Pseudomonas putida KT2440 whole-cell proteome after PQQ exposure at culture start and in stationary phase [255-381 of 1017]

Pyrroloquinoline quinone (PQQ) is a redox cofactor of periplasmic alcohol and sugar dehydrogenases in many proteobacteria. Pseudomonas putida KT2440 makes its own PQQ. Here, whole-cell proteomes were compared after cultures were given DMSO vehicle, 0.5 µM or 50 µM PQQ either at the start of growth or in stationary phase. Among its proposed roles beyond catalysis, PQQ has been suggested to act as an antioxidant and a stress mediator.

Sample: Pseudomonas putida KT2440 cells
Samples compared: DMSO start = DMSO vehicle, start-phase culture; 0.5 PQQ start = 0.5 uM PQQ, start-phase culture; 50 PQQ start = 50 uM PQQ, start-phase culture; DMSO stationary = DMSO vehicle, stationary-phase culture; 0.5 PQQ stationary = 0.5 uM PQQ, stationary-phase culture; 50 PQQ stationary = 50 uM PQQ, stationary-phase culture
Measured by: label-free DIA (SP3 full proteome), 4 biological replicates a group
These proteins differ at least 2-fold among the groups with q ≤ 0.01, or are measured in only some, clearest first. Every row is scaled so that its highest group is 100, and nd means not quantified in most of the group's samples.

PP_3259 (Acyl-CoA dehydrogenase-related protein)	DMSO start = 51, 0.5 PQQ start = 100, 50 PQQ start = 80, DMSO stationary = 20, 0.5 PQQ stationary = 31, 50 PQQ stationary = 41
PP_5449 (Lipoprotein)	DMSO start = 62, 0.5 PQQ start = 79, 50 PQQ start = 100, DMSO stationary = 32, 0.5 PQQ stationary = 34, 50 PQQ stationary = 31
mccB (Methylcrotonyl-CoA carboxylase biotin-containing subunit beta)	DMSO start = 100, 0.5 PQQ start = 38, 50 PQQ start = 37, DMSO stationary = 83, 0.5 PQQ stationary = 85, 50 PQQ stationary = 81
PP_3812 (Lipase)	DMSO start = 63, 0.5 PQQ start = 47, 50 PQQ start = 27, DMSO stationary = 99, 0.5 PQQ stationary = 99, 50 PQQ stationary = 100
hmgC (Maleylacetoacetate isomerase)	DMSO start = 97, 0.5 PQQ start = 30, 50 PQQ start = 36, DMSO stationary = 90, 0.5 PQQ stationary = 93, 50 PQQ stationary = 100
recJ (Single-stranded-DNA-specific exonuclease RecJ)	DMSO start = 53, 0.5 PQQ start = 87, 50 PQQ start = 100, DMSO stationary = 27, 0.5 PQQ stationary = nd, 50 PQQ stationary = 19
PP_1112 (MFS transporter)	DMSO start = 64, 0.5 PQQ start = 89, 50 PQQ start = 100, DMSO stationary = 28, 0.5 PQQ stationary = 27, 50 PQQ stationary = 25
PP_3817 (Polyamine ABC transporter, ATP-binding protein)	DMSO start = 38, 0.5 PQQ start = 33, 50 PQQ start = 35, DMSO stationary = 94, 0.5 PQQ stationary = 100, 50 PQQ stationary = 98
PP_3963 (Stress-induced protein)	DMSO start = 69, 0.5 PQQ start = 37, 50 PQQ start = 16, DMSO stationary = 98, 0.5 PQQ stationary = 88, 50 PQQ stationary = 100
PP_3989 (DNA (cytosine-5-)-methyltransferase)	DMSO start = 72, 0.5 PQQ start = 93, 50 PQQ start = 100, DMSO stationary = 35, 0.5 PQQ stationary = 36, 50 PQQ stationary = 38
PP_1717 (Uncharacterized protein)	DMSO start = 79, 0.5 PQQ start = 80, 50 PQQ start = 100, DMSO stationary = 27, 0.5 PQQ stationary = 36, 50 PQQ stationary = 37
recN (DNA repair protein RecN)	DMSO start = 79, 0.5 PQQ start = 100, 50 PQQ start = 86, DMSO stationary = 26, 0.5 PQQ stationary = 32, 50 PQQ stationary = 32
PP_4555 (YCII-related domain-containing protein)	DMSO start = 45, 0.5 PQQ start = 23, 50 PQQ start = 26, DMSO stationary = 94, 0.5 PQQ stationary = 100, 50 PQQ stationary = 99
PP_4817 (MaoC domain protein)	DMSO start = 57, 0.5 PQQ start = 33, 50 PQQ start = 39, DMSO stationary = 100, 0.5 PQQ stationary = 94, 50 PQQ stationary = 94
PP_1026 (Peptidase, M23/M37 family)	DMSO start = 72, 0.5 PQQ start = 100, 50 PQQ start = 90, DMSO stationary = 27, 0.5 PQQ stationary = 32, 50 PQQ stationary = 33
PP_1760 (ABC transporter, ATP-binding protein)	DMSO start = 91, 0.5 PQQ start = 100, 50 PQQ start = 97, DMSO stationary = 35, 0.5 PQQ stationary = 35, 50 PQQ stationary = 37
PP_3699 (Uncharacterized protein)	DMSO start = 39, 0.5 PQQ start = 99, 50 PQQ start = 100, DMSO stationary = 32, 0.5 PQQ stationary = 29, 50 PQQ stationary = 30
PP_3629 (PhnB-like domain-containing protein)	DMSO start = 50, 0.5 PQQ start = 42, 50 PQQ start = 32, DMSO stationary = 92, 0.5 PQQ stationary = 100, 50 PQQ stationary = 99
PP_3467 (Sigma-54 dependent transcriptional regulator)	DMSO start = 47, 0.5 PQQ start = 28, 50 PQQ start = 18, DMSO stationary = 100, 0.5 PQQ stationary = 97, 50 PQQ stationary = 98
PP_2851 (Thioredoxin)	DMSO start = 36, 0.5 PQQ start = 30, 50 PQQ start = 32, DMSO stationary = 97, 0.5 PQQ stationary = 100, 50 PQQ stationary = 92
PP_3622 (Isoquinoline 1-oxidoreductase, beta subunit)	DMSO start = 59, 0.5 PQQ start = 48, 50 PQQ start = 35, DMSO stationary = 100, 0.5 PQQ stationary = 99, 50 PQQ stationary = 88
PP_4163 (DUF4892 domain-containing protein)	DMSO start = 77, 0.5 PQQ start = 47, 50 PQQ start = 30, DMSO stationary = 97, 0.5 PQQ stationary = 100, 50 PQQ stationary = 97
PP_2184 (Formate dehydrogenase, beta subunit)	DMSO start = 44, 0.5 PQQ start = 35, 50 PQQ start = 38, DMSO stationary = 95, 0.5 PQQ stationary = 96, 50 PQQ stationary = 100
recA (Protein RecA)	DMSO start = 86, 0.5 PQQ start = 99, 50 PQQ start = 100, DMSO stationary = 37, 0.5 PQQ stationary = 37, 50 PQQ stationary = 37
mdeA (L-methionine gamma-lyase)	DMSO start = 100, 0.5 PQQ start = 51, 50 PQQ start = 27, DMSO stationary = 66, 0.5 PQQ stationary = 66, 50 PQQ stationary = 70
PP_2994 (Oxidoreductase, FMN-binding)	DMSO start = 93, 0.5 PQQ start = 100, 50 PQQ start = 99, DMSO stationary = 24, 0.5 PQQ stationary = 31, 50 PQQ stationary = 32
PP_3104 (Uncharacterized protein)	DMSO start = 60, 0.5 PQQ start = 84, 50 PQQ start = 100, DMSO stationary = 35, 0.5 PQQ stationary = 36, 50 PQQ stationary = 36
PP_1686 (Glutathione peroxidase)	DMSO start = 48, 0.5 PQQ start = 31, 50 PQQ start = 22, DMSO stationary = 100, 0.5 PQQ stationary = 89, 50 PQQ stationary = 88
spuD (Spermidine/putrescine ABC transporter-periplasmic subunit)	DMSO start = 76, 0.5 PQQ start = 46, 50 PQQ start = 24, DMSO stationary = 95, 0.5 PQQ stationary = 94, 50 PQQ stationary = 100
PP_4435 (RidA family protein)	DMSO start = 68, 0.5 PQQ start = 42, 50 PQQ start = 20, DMSO stationary = 100, 0.5 PQQ stationary = 89, 50 PQQ stationary = 87
ldh (Leucine dehydrogenase)	DMSO start = 42, 0.5 PQQ start = 34, 50 PQQ start = 44, DMSO stationary = 100, 0.5 PQQ stationary = 95, 50 PQQ stationary = 91
PP_3316 (Chaperone-associated ATPase)	DMSO start = 57, 0.5 PQQ start = 43, 50 PQQ start = 40, DMSO stationary = 100, 0.5 PQQ stationary = 98, 50 PQQ stationary = 100
PP_0695 (DUF3375 domain-containing protein)	DMSO start = 73, 0.5 PQQ start = 85, 50 PQQ start = 100, DMSO stationary = 39, 0.5 PQQ stationary = 35, 50 PQQ stationary = 33
PP_2019 (Multidrug efflux transporter, RND family)	DMSO start = 47, 0.5 PQQ start = 40, 50 PQQ start = 38, DMSO stationary = 97, 0.5 PQQ stationary = 98, 50 PQQ stationary = 100
PP_0619 (Branched-chain amino acid ABC transporter, periplasmic amino acid-binding protein)	DMSO start = 73, 0.5 PQQ start = 38, 50 PQQ start = 21, DMSO stationary = 82, 0.5 PQQ stationary = 86, 50 PQQ stationary = 100
spuC-I (Polyamine:pyruvate transaminase)	DMSO start = 57, 0.5 PQQ start = 70, 50 PQQ start = 100, DMSO stationary = 30, 0.5 PQQ stationary = 31, 50 PQQ stationary = 31
PP_1712 (Uncharacterized protein)	DMSO start = 92, 0.5 PQQ start = 62, 50 PQQ start = 28, DMSO stationary = 98, 0.5 PQQ stationary = 97, 50 PQQ stationary = 100
nfeD (Membrane bound peptidase, nefD)	DMSO start = 47, 0.5 PQQ start = 40, 50 PQQ start = 32, DMSO stationary = 96, 0.5 PQQ stationary = 100, 50 PQQ stationary = 92
cobN (Aerobic cobaltochelatase subunit CobN)	DMSO start = 78, 0.5 PQQ start = 86, 50 PQQ start = 100, DMSO stationary = 42, 0.5 PQQ stationary = 40, 50 PQQ stationary = 37
PP_2361 (Chaperone protein)	DMSO start = 55, 0.5 PQQ start = 50, 50 PQQ start = 33, DMSO stationary = 96, 0.5 PQQ stationary = 98, 50 PQQ stationary = 100
PP_2326 (Universal stress protein)	DMSO start = 47, 0.5 PQQ start = 42, 50 PQQ start = 28, DMSO stationary = 94, 0.5 PQQ stationary = 100, 50 PQQ stationary = 92
PP_3496 (Endoribonuclease L-PSP)	DMSO start = 83, 0.5 PQQ start = 61, 50 PQQ start = 19, DMSO stationary = 90, 0.5 PQQ stationary = 100, 50 PQQ stationary = 95
dmoA-II (Dimethyl-sulfide monooxygenase)	DMSO start = 62, 0.5 PQQ start = 100, 50 PQQ start = 95, DMSO stationary = 31, 0.5 PQQ stationary = 30, 50 PQQ stationary = 34
ggt (Glutathione hydrolase proenzyme)	DMSO start = 82, 0.5 PQQ start = 43, 50 PQQ start = 26, DMSO stationary = 100, 0.5 PQQ stationary = 99, 50 PQQ stationary = 99
PP_1154 (Sensory box protein)	DMSO start = 44, 0.5 PQQ start = 45, 50 PQQ start = 38, DMSO stationary = 98, 0.5 PQQ stationary = 100, 50 PQQ stationary = 95
PP_1163 (Oxidoreductase, FAD-binding)	DMSO start = 55, 0.5 PQQ start = 29, 50 PQQ start = 25, DMSO stationary = 78, 0.5 PQQ stationary = 100, 50 PQQ stationary = 93
ribC (Riboflavin synthase)	DMSO start = 53, 0.5 PQQ start = 100, 50 PQQ start = 82, DMSO stationary = 20, 0.5 PQQ stationary = 21, 50 PQQ stationary = 18
PP_4769 (NYN domain-containing protein)	DMSO start = 85, 0.5 PQQ start = 49, 50 PQQ start = 32, DMSO stationary = 90, 0.5 PQQ stationary = 100, 50 PQQ stationary = 100
PP_1936 (KAP NTPase domain-containing protein)	DMSO start = 64, 0.5 PQQ start = 90, 50 PQQ start = 100, DMSO stationary = 36, 0.5 PQQ stationary = 41, 50 PQQ stationary = 37
PP_4849 (DnaK protein)	DMSO start = 71, 0.5 PQQ start = 100, 50 PQQ start = 98, DMSO stationary = 37, 0.5 PQQ stationary = 35, 50 PQQ stationary = 35
sbp-II (Sulfate ABC transporter)	DMSO start = 79, 0.5 PQQ start = 47, 50 PQQ start = 25, DMSO stationary = 100, 0.5 PQQ stationary = 97, 50 PQQ stationary = 97
dctA (C4-dicarboxylate transport protein)	DMSO start = 100, 0.5 PQQ start = 25, 50 PQQ start = 44, DMSO stationary = 61, 0.5 PQQ stationary = 52, 50 PQQ stationary = 59
PP_2934 (Dienelactone hydrolase)	DMSO start = 67, 0.5 PQQ start = 39, 50 PQQ start = 28, DMSO stationary = 97, 0.5 PQQ stationary = 94, 50 PQQ stationary = 100
PP_5432 (DUF2789 domain-containing protein)	DMSO start = 42, 0.5 PQQ start = 48, 50 PQQ start = 16, DMSO stationary = 89, 0.5 PQQ stationary = 100, 50 PQQ stationary = 74
PP_1543 (Phage protein)	DMSO start = 88, 0.5 PQQ start = 100, 50 PQQ start = 56, DMSO stationary = 30, 0.5 PQQ stationary = 35, 50 PQQ stationary = 34
PP_3563 (SCP domain-containing protein)	DMSO start = 59, 0.5 PQQ start = 45, 50 PQQ start = 25, DMSO stationary = 89, 0.5 PQQ stationary = 100, 50 PQQ stationary = 90
catA-I (catechol 1,2-dioxygenase)	DMSO start = 76, 0.5 PQQ start = 95, 50 PQQ start = 100, DMSO stationary = 44, 0.5 PQQ stationary = 43, 50 PQQ stationary = 40
PP_0804 (Protein secretion ABC efflux system, permease and ATP-binding protein)	DMSO start = 61, 0.5 PQQ start = 89, 50 PQQ start = 100, DMSO stationary = 37, 0.5 PQQ stationary = 38, 50 PQQ stationary = 36
pilH (Protein PilH)	DMSO start = 75, 0.5 PQQ start = 43, 50 PQQ start = 24, DMSO stationary = 100, 0.5 PQQ stationary = 96, 50 PQQ stationary = 88
PP_4310 (Hydantoin racemase)	DMSO start = 85, 0.5 PQQ start = 100, 50 PQQ start = 48, DMSO stationary = 32, 0.5 PQQ stationary = 35, 50 PQQ stationary = 37
PP_3562 (Cell wall hydrolase SleB domain-containing protein)	DMSO start = 55, 0.5 PQQ start = 35, 50 PQQ start = 27, DMSO stationary = 100, 0.5 PQQ stationary = 92, 50 PQQ stationary = 96
fpvA (Outer membrane ferripyoverdine receptor FpvA, TonB-dependent)	DMSO start = 68, 0.5 PQQ start = 47, 50 PQQ start = 31, DMSO stationary = 100, 0.5 PQQ stationary = 92, 50 PQQ stationary = 97
glcE (Glycolate oxidase, putative FAD-binding subunit)	DMSO start = 41, 0.5 PQQ start = 34, 50 PQQ start = 41, DMSO stationary = 94, 0.5 PQQ stationary = 100, 50 PQQ stationary = 98
PP_2745 (Universal stress protein family)	DMSO start = 100, 0.5 PQQ start = 42, 50 PQQ start = 27, DMSO stationary = 61, 0.5 PQQ stationary = 52, 50 PQQ stationary = 55
gudP (Glucarate transporter)	DMSO start = 40, 0.5 PQQ start = 44, 50 PQQ start = 27, DMSO stationary = 83, 0.5 PQQ stationary = 100, 50 PQQ stationary = 93
pvdH (Diaminobutyrate-2-oxoglutarate transaminase)	DMSO start = 46, 0.5 PQQ start = 94, 50 PQQ start = 100, DMSO stationary = nd, 0.5 PQQ stationary = nd, 50 PQQ stationary = 17
cpo (Non-heme chloroperoxidase)	DMSO start = 81, 0.5 PQQ start = 59, 50 PQQ start = 33, DMSO stationary = 95, 0.5 PQQ stationary = 96, 50 PQQ stationary = 100
PP_4535 (DUF3732 domain-containing protein)	DMSO start = 59, 0.5 PQQ start = 75, 50 PQQ start = 100, DMSO stationary = 42, 0.5 PQQ stationary = 38, 50 PQQ stationary = 38
PP_2708 (Thermostable hemolysin)	DMSO start = 100, 0.5 PQQ start = 74, 50 PQQ start = 57, DMSO stationary = 28, 0.5 PQQ stationary = 30, 50 PQQ stationary = 36
kguT (2-ketogluconate transporter, putative)	DMSO start = 100, 0.5 PQQ start = 93, 50 PQQ start = 87, DMSO stationary = 25, 0.5 PQQ stationary = 28, 50 PQQ stationary = 30
PP_4521 (Aerotaxis receptor)	DMSO start = 39, 0.5 PQQ start = 37, 50 PQQ start = 37, DMSO stationary = 100, 0.5 PQQ stationary = 97, 50 PQQ stationary = 96
livK (Branched-chain amino acids ABC transporter-periplasmic leucine binding subunit)	DMSO start = 73, 0.5 PQQ start = 35, 50 PQQ start = 33, DMSO stationary = 99, 0.5 PQQ stationary = 98, 50 PQQ stationary = 100
PP_3093 (Type VI secretion system baseplate subunit TssK)	DMSO start = 65, 0.5 PQQ start = 75, 50 PQQ start = 100, DMSO stationary = 35, 0.5 PQQ stationary = 36, 50 PQQ stationary = 36
PP_0862 (PKHD-type hydroxylase PP_0862)	DMSO start = 61, 0.5 PQQ start = 47, 50 PQQ start = 100, DMSO stationary = 26, 0.5 PQQ stationary = 24, 50 PQQ stationary = 22
PP_3501 (Transposase)	DMSO start = 63, 0.5 PQQ start = 78, 50 PQQ start = 100, DMSO stationary = 40, 0.5 PQQ stationary = 37, 50 PQQ stationary = 39
lolA (Outer-membrane lipoprotein carrier protein)	DMSO start = 83, 0.5 PQQ start = 55, 50 PQQ start = 31, DMSO stationary = 94, 0.5 PQQ stationary = 100, 50 PQQ stationary = 100
htpG (Chaperone protein HtpG)	DMSO start = 81, 0.5 PQQ start = 100, 50 PQQ start = 100, DMSO stationary = 45, 0.5 PQQ stationary = 43, 50 PQQ stationary = 43
clpA (ATP-dependent serine protease)	DMSO start = 92, 0.5 PQQ start = 87, 50 PQQ start = 100, DMSO stationary = 41, 0.5 PQQ stationary = 41, 50 PQQ stationary = 41
bioC (Malonyl-[acyl-carrier protein] O-methyltransferase)	DMSO start = 67, 0.5 PQQ start = 79, 50 PQQ start = 100, DMSO stationary = 41, 0.5 PQQ stationary = 39, 50 PQQ stationary = 42
PP_0765 (Adhesin)	DMSO start = 47, 0.5 PQQ start = 39, 50 PQQ start = 45, DMSO stationary = 97, 0.5 PQQ stationary = 100, 50 PQQ stationary = 97
glcD (Glycolate oxidase, putative FAD-linked subunit)	DMSO start = 57, 0.5 PQQ start = 53, 50 PQQ start = 38, DMSO stationary = 96, 0.5 PQQ stationary = 97, 50 PQQ stationary = 100
PP_3153 (Carboxypeptidase regulatory-like domain-containing protein)	DMSO start = 93, 0.5 PQQ start = 34, 50 PQQ start = 19, DMSO stationary = 70, 0.5 PQQ stationary = 79, 50 PQQ stationary = 100
PP_3789 (Efflux transporter)	DMSO start = 70, 0.5 PQQ start = 100, 50 PQQ start = 99, DMSO stationary = 22, 0.5 PQQ stationary = 30, 50 PQQ stationary = 35
ttg2D (Toluene tolerance protein)	DMSO start = 80, 0.5 PQQ start = 66, 50 PQQ start = 22, DMSO stationary = 91, 0.5 PQQ stationary = 92, 50 PQQ stationary = 100
yhgF (Transcriptional accessory protein)	DMSO start = 77, 0.5 PQQ start = 87, 50 PQQ start = 100, DMSO stationary = 46, 0.5 PQQ stationary = 46, 50 PQQ stationary = 45
msrP (Protein-methionine-sulfoxide reductase catalytic subunit MsrP)	DMSO start = 63, 0.5 PQQ start = 33, 50 PQQ start = 27, DMSO stationary = 56, 0.5 PQQ stationary = 98, 50 PQQ stationary = 100
aldB-II (Aldehyde dehydrogenase)	DMSO start = 69, 0.5 PQQ start = 67, 50 PQQ start = 100, DMSO stationary = 45, 0.5 PQQ stationary = 38, 50 PQQ stationary = 39
PP_0521 (Solute-binding protein family 3/N-terminal domain-containing protein)	DMSO start = 75, 0.5 PQQ start = 46, 50 PQQ start = 32, DMSO stationary = 92, 0.5 PQQ stationary = 100, 50 PQQ stationary = 91
flgM (Negative regulator of flagellin synthesis)	DMSO start = 63, 0.5 PQQ start = 31, 50 PQQ start = 23, DMSO stationary = 100, 0.5 PQQ stationary = 93, 50 PQQ stationary = 83
PP_0307 (Lysozyme inhibitor LprI N-terminal domain-containing protein)	DMSO start = 71, 0.5 PQQ start = 45, 50 PQQ start = 25, DMSO stationary = 87, 0.5 PQQ stationary = 100, 50 PQQ stationary = 92
PP_2685 (Peptidase)	DMSO start = 100, 0.5 PQQ start = 58, 50 PQQ start = 25, DMSO stationary = 82, 0.5 PQQ stationary = 88, 50 PQQ stationary = 88
PP_5333 (Lipoprotein)	DMSO start = 100, 0.5 PQQ start = 56, 50 PQQ start = 30, DMSO stationary = 96, 0.5 PQQ stationary = 97, 50 PQQ stationary = 88
PP_0908 (DUF1513 domain-containing protein)	DMSO start = 95, 0.5 PQQ start = 98, 50 PQQ start = 100, DMSO stationary = 43, 0.5 PQQ stationary = 45, 50 PQQ stationary = 45
PP_4115 (NolW-like domain-containing protein)	DMSO start = 80, 0.5 PQQ start = 53, 50 PQQ start = 32, DMSO stationary = 94, 0.5 PQQ stationary = 100, 50 PQQ stationary = 100
PP_4447 (DUF4297 domain-containing protein)	DMSO start = 73, 0.5 PQQ start = 95, 50 PQQ start = 100, DMSO stationary = 42, 0.5 PQQ stationary = 44, 50 PQQ stationary = 47
acoA (Acetoin:2,6-dichlorophenolindophenol oxidoreductase subunit alpha)	DMSO start = 88, 0.5 PQQ start = 19, 50 PQQ start = 17, DMSO stationary = 97, 0.5 PQQ stationary = 90, 50 PQQ stationary = 100
PP_0057 (Major facilitator family transporter)	DMSO start = 59, 0.5 PQQ start = 34, 50 PQQ start = 28, DMSO stationary = 84, 0.5 PQQ stationary = 100, 50 PQQ stationary = 90
metQ (Methionine ABC transporter, periplasmic binding protein)	DMSO start = 64, 0.5 PQQ start = 34, 50 PQQ start = 25, DMSO stationary = 100, 0.5 PQQ stationary = 96, 50 PQQ stationary = 92
PP_5633 (Uncharacterized protein)	DMSO start = 100, 0.5 PQQ start = 70, 50 PQQ start = 44, DMSO stationary = 30, 0.5 PQQ stationary = 29, 50 PQQ stationary = 28
argT (Lysine / arginine / ornithine ABC transporter-periplasmic binding protein)	DMSO start = 83, 0.5 PQQ start = 43, 50 PQQ start = 32, DMSO stationary = 94, 0.5 PQQ stationary = 100, 50 PQQ stationary = 96
PP_3531 (START domain-containing protein)	DMSO start = 33, 0.5 PQQ start = 29, 50 PQQ start = nd, DMSO stationary = 87, 0.5 PQQ stationary = 100, 50 PQQ stationary = 89
davA (5-aminopentanamidase)	DMSO start = 86, 0.5 PQQ start = 59, 50 PQQ start = 36, DMSO stationary = 93, 0.5 PQQ stationary = 97, 50 PQQ stationary = 100
ruvB (Holliday junction branch migration complex subunit RuvB)	DMSO start = 76, 0.5 PQQ start = 86, 50 PQQ start = 100, DMSO stationary = 47, 0.5 PQQ stationary = 42, 50 PQQ stationary = 43
obg (GTPase Obg)	DMSO start = 74, 0.5 PQQ start = 100, 50 PQQ start = 93, DMSO stationary = 41, 0.5 PQQ stationary = 41, 50 PQQ stationary = 41
PP_0333 (Putative ATP-dependent zinc protease domain-containing protein)	DMSO start = 100, 0.5 PQQ start = 58, 50 PQQ start = 20, DMSO stationary = 59, 0.5 PQQ stationary = 83, 50 PQQ stationary = 92
flgK (Flagellar hook-associated protein 1)	DMSO start = 34, 0.5 PQQ start = 22, 50 PQQ start = 35, DMSO stationary = 46, 0.5 PQQ stationary = 92, 50 PQQ stationary = 100
rnhA (Ribonuclease HI)	DMSO start = 100, 0.5 PQQ start = 70, 50 PQQ start = 35, DMSO stationary = 95, 0.5 PQQ stationary = 91, 50 PQQ stationary = 90
urtE (Urea ABC transporter, ATP-binding protein)	DMSO start = 67, 0.5 PQQ start = 34, 50 PQQ start = 28, DMSO stationary = 99, 0.5 PQQ stationary = 100, 50 PQQ stationary = 88
PP_4554 (Activator of Hsp90 ATPase homologue 1-like C-terminal domain-containing protein)	DMSO start = 50, 0.5 PQQ start = 46, 50 PQQ start = 43, DMSO stationary = 97, 0.5 PQQ stationary = 100, 50 PQQ stationary = 98
PP_0182 (Uncharacterized protein)	DMSO start = 69, 0.5 PQQ start = 100, 50 PQQ start = 18, DMSO stationary = 73, 0.5 PQQ stationary = 78, 50 PQQ stationary = 81
PP_1958 (Uncharacterized protein)	DMSO start = 75, 0.5 PQQ start = 100, 50 PQQ start = 94, DMSO stationary = 36, 0.5 PQQ stationary = 36, 50 PQQ stationary = 43
fliY (Periplasmic cystine-binding protein)	DMSO start = 62, 0.5 PQQ start = 38, 50 PQQ start = 31, DMSO stationary = 100, 0.5 PQQ stationary = 94, 50 PQQ stationary = 88
pcaK (4-hydroxybenzoate transporter)	DMSO start = 100, 0.5 PQQ start = 88, 50 PQQ start = 78, DMSO stationary = 41, 0.5 PQQ stationary = 42, 50 PQQ stationary = 45
PP_2675 (Cytochrome c-type protein)	DMSO start = 35, 0.5 PQQ start = 33, 50 PQQ start = 24, DMSO stationary = 100, 0.5 PQQ stationary = 76, 50 PQQ stationary = 70
glpD (Glycerol-3-phosphate dehydrogenase)	DMSO start = 90, 0.5 PQQ start = 78, 50 PQQ start = 100, DMSO stationary = 36, 0.5 PQQ stationary = 39, 50 PQQ stationary = 39
PP_2182 (ProQ/FinO domain-containing protein)	DMSO start = 61, 0.5 PQQ start = 86, 50 PQQ start = 100, DMSO stationary = 38, 0.5 PQQ stationary = 35, 50 PQQ stationary = 35
PP_4270 (Solute-binding protein family 3/N-terminal domain-containing protein)	DMSO start = 49, 0.5 PQQ start = 46, 50 PQQ start = 35, DMSO stationary = 98, 0.5 PQQ stationary = 93, 50 PQQ stationary = 100
PP_4040 (Enzyme of the glyoxalase family)	DMSO start = 83, 0.5 PQQ start = 43, 50 PQQ start = 32, DMSO stationary = 100, 0.5 PQQ stationary = 97, 50 PQQ stationary = 97
PP_1136 (Delta-60 repeat domain-containing protein)	DMSO start = 100, 0.5 PQQ start = 72, 50 PQQ start = 32, DMSO stationary = 84, 0.5 PQQ stationary = 89, 50 PQQ stationary = 90
PP_2710 (Biliverdin-producing heme oxygenase)	DMSO start = 100, 0.5 PQQ start = 57, 50 PQQ start = 21, DMSO stationary = 55, 0.5 PQQ stationary = 78, 50 PQQ stationary = 83
PP_3624 (Solute-binding protein family 3/N-terminal domain-containing protein)	DMSO start = 50, 0.5 PQQ start = 35, 50 PQQ start = 30, DMSO stationary = 87, 0.5 PQQ stationary = 100, 50 PQQ stationary = 90
PP_1887 (YD repeat-containing protein)	DMSO start = 57, 0.5 PQQ start = 66, 50 PQQ start = 100, DMSO stationary = 20, 0.5 PQQ stationary = 41, 50 PQQ stationary = 43
acsA2 (Acetyl-coenzyme A synthetase 2)	DMSO start = 48, 0.5 PQQ start = 42, 50 PQQ start = 42, DMSO stationary = 100, 0.5 PQQ stationary = 98, 50 PQQ stationary = 98
PP_4231 (Xanthine dehydrogenase accessory factor)	DMSO start = 67, 0.5 PQQ start = 86, 50 PQQ start = 100, DMSO stationary = 34, 0.5 PQQ stationary = 39, 50 PQQ stationary = 36
ohr (Organic hydroperoxide resistance protein)	DMSO start = 65, 0.5 PQQ start = 50, 50 PQQ start = 30, DMSO stationary = 100, 0.5 PQQ stationary = 98, 50 PQQ stationary = 95
proP (Osmosensory proline/betaine/H+ permease)	DMSO start = 57, 0.5 PQQ start = 100, 50 PQQ start = 68, DMSO stationary = 29, 0.5 PQQ stationary = 44, 50 PQQ stationary = 53
yajD (Endonuclease)	DMSO start = 53, 0.5 PQQ start = 21, 50 PQQ start = 72, DMSO stationary = 100, 0.5 PQQ stationary = 84, 50 PQQ stationary = 70